## Proteome of the marine flavobacterium Maribacter sp. MAR_2009_72 grown on galactose, glucose or laminarin

Maribacter sp. MAR_2009_72 is a particle-associated marine flavobacterium isolated from phytoplankton catches in the Wadden Sea. Cells were grown in a seawater medium with a small amount of casamino acids, supplemented with galactose, glucose or laminarin, and harvested at the same optical density. Laminarin is the β-1,3-glucan storage polysaccharide of algae. In this strain and the other Maribacter strains studied, the genes for its breakdown are scattered across the genome instead of being clustered in a polysaccharide utilization locus.

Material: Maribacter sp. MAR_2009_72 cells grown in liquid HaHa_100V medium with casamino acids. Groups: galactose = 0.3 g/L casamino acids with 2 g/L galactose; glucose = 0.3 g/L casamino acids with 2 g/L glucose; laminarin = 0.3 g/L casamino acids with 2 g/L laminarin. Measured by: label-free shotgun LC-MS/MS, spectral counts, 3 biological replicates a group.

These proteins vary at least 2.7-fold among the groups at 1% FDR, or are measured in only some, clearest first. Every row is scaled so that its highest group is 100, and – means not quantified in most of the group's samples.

| id | protein name | galactose | glucose | laminarin |
| --- | --- | --- | --- | --- |
| JM81_RS12770 | ribonucleoside-diphosphate reductase subunit alpha CDS | 100 | 73 | 3 |
| JM81_RS13730 | TonB-dependent receptor CDS | 100 | 2 | 7 |
| JM81_RS12965 | TonB-dependent receptor CDS | 100 | 5 | 4 |
| JM81_RS16780 | P-II family nitrogen regulator CDS | 5 | 85 | 100 |
| JM81_RS16230 | aldehyde dehydrogenase family protein CDS | 100 | 2 | 8 |
| JM81_RS06850 | transporter CDS | 100 | 84 | 5 |
| JM81_RS13725 | RagB/SusD family nutrient uptake outer membrane protein CDS | 100 | – | 5 |
| JM81_RS12960 | RagB/SusD family nutrient uptake outer membrane protein CDS | 100 | 5 | 5 |
| JM81_RS01605 | hypothetical protein CDS | 8 | 100 | 9 |
| JM81_RS14045 | histidinol-phosphate transaminase CDS | 7 | 100 | 69 |
| JM81_RS14265 | Glu/Leu/Phe/Val dehydrogenase CDS | 100 | 9 | – |
| JM81_RS07325 |  | 100 | 29 | 9 |
| JM81_RS05735 | ATP-dependent Clp protease ATP-binding subunit CDS | 100 | 26 | 14 |
| JM81_RS18535 | family 16 glycosylhydrolase CDS | 8 | – | 100 |
| JM81_RS12955 | VCBS repeat-containing protein CDS | 100 | 16 | 13 |
| JM81_RS13705 | Gfo/Idh/MocA family oxidoreductase CDS | 100 | – | 7 |
| JM81_RS18660 | phytase CDS | 9 | 100 | 10 |
| JM81_RS12390 | outer membrane beta-barrel protein CDS | 100 | 9 | 9 |
| JM81_RS06395 | inositol oxygenase family protein CDS | 100 | – | 8 |
| JM81_RS16675 | glutamine synthetase beta-grasp domain-containing protein CDS | 25 | 100 | 98 |
| JM81_RS00495 | alpha-E domain-containing protein CDS | 14 | 100 | 67 |
| JM81_RS02400 | tetratricopeptide repeat protein CDS | 100 | 12 | 14 |
| JM81_RS00500 | circularly permuted type 2 ATP-grasp protein CDS | 23 | 100 | 70 |
| JM81_RS13340 | serine hydrolase domain-containing protein CDS | 100 | 11 | 16 |
| JM81_RS05210 |  | – | 100 | 8 |
| JM81_RS17760 | hypothetical protein CDS | – | 9 | 100 |
| JM81_RS04400 | glycoside hydrolase family 2 TIM barrel-domain containing protein CDS | 100 | 30 | 25 |
| JM81_RS03355 | trypsin-like peptidase domain-containing protein CDS | 100 | 35 | 13 |
| JM81_RS03805 | amidohydrolase CDS | 26 | 87 | 100 |
| JM81_RS00010 |  | 100 | 28 | 39 |
| JM81_RS18320 | RagB/SusD family nutrient uptake outer membrane protein CDS | 100 | 29 | 40 |
| JM81_RS11780 |  | 100 | 64 | 27 |
| JM81_RS01980 | TonB-dependent receptor CDS | 100 | 26 | 13 |
| JM81_RS17750 |  | 100 | 16 | 9 |
| JM81_RS10600 |  | 100 | 19 | 20 |
| JM81_RS15725 | RagB/SusD family nutrient uptake outer membrane protein CDS | 42 | 100 | 26 |
| JM81_RS06770 | ATP-binding protein CDS | 100 | 37 | 15 |
| JM81_RS07270 | c-type cytochrome CDS | 100 | 16 | 31 |
| JM81_RS10095 | TonB-dependent receptor CDS | 27 | 100 | 66 |
| JM81_RS18265 |  | 100 | 36 | 26 |
| JM81_RS06870 | dienelactone hydrolase family protein CDS | 100 | 58 | 26 |
| JM81_RS07620 | HEPN domain-containing protein CDS | 100 | 28 | 44 |
| JM81_RS18305 | TonB-dependent receptor CDS | 100 | 21 | 22 |
| JM81_RS01130 | FIST N-terminal domain-containing protein CDS | 35 | 24 | 100 |
| JM81_RS10595 | glycerol-3-phosphate dehydrogenase/oxidase CDS | 100 | 38 | 27 |
| JM81_RS09770 | hypothetical protein CDS | 36 | 100 | 46 |
| JM81_RS08855 | carboxy terminal-processing peptidase CDS | 100 | 90 | 36 |
| JM81_RS12305 | M28 family peptidase CDS | 21 | 100 | 75 |
| JM81_RS17685 | ribonucleoside-diphosphate reductase subunit alpha CDS | 100 | 40 | 33 |
| JM81_RS17065 | OmpA family protein CDS | 46 | 30 | 100 |
| JM81_RS01265 | TonB-dependent receptor CDS | 20 | 43 | 100 |
| JM81_RS12350 | Gfo/Idh/MocA family oxidoreductase CDS | 100 | 35 | 38 |
| JM81_RS15965 | Sb-PDE family phosphodiesterase CDS | 28 | 100 | 24 |
| JM81_RS17375 | Gfo/Idh/MocA family oxidoreductase CDS | 100 | 23 | 25 |
| JM81_RS03905 | ThuA domain-containing protein CDS | 100 | 26 | 37 |
| JM81_RS09840 |  | 100 | 29 | 25 |
| JM81_RS12310 | M20/M25/M40 family metallo-hydrolase CDS | 33 | 100 | 67 |
| JM81_RS11520 | phospholipase D family protein CDS | 54 | 28 | 100 |
| JM81_RS07290 | TolC family protein CDS | 100 | 91 | 24 |
| JM81_RS15720 | TonB-dependent receptor CDS | 46 | 100 | 35 |
| JM81_RS08955 | TIGR04282 family arsenosugar biosynthesis glycosyltransferase CDS | 100 | 32 | 25 |
| JM81_RS04870 | SusD/RagB family nutrient-binding outer membranelipoprotein CDS | 100 | 28 | 61 |
| JM81_RS09665 | amidase CDS | 36 | 100 | 60 |
| JM81_RS03035 | transaldolase CDS | 100 | 58 | 28 |
| JM81_RS08440 | sugar phosphate isomerase/epimerase CDS | 100 | 33 | 31 |
| JM81_RS08445 | carboxylesterase/lipase family protein CDS | 100 | 29 | 40 |
| JM81_RS07300 | efflux RND transporter periplasmic adaptor subunit CDS | 100 | 96 | 36 |
| JM81_RS08765 | TonB-dependent receptor CDS | 100 | 29 | 30 |
| JM81_RS13560 | DUF6428 family protein CDS | 100 | 98 | 30 |
| JM81_RS17060 | type IX secretion system membrane protein PorP/SprF CDS | 45 | 31 | 100 |
| JM81_RS15225 | VCBS repeat-containing protein CDS | 30 | 96 | 100 |
| JM81_RS12650 | dienelactone hydrolase family protein CDS | 100 | 30 | 45 |
| JM81_RS06615 |  | 100 | 88 | 34 |
| JM81_RS17680 | ribonucleotide-diphosphate reductase subunit beta CDS | 100 | 50 | 36 |
| JM81_RS15280 |  | 52 | 36 | 100 |

A family 16 glycoside hydrolase, the likely endo-laminarinase, is highest in laminarin-grown cells, low in galactose-grown cells and not detected on glucose. Two TonB-dependent receptor and RagB/SusD outer-membrane transporter pairs (JM81_RS13730/13725 and JM81_RS12965/12960) are strongly favoured on galactose. The P-II nitrogen regulator is low in galactose-grown cells compared with the two glucose-based substrates.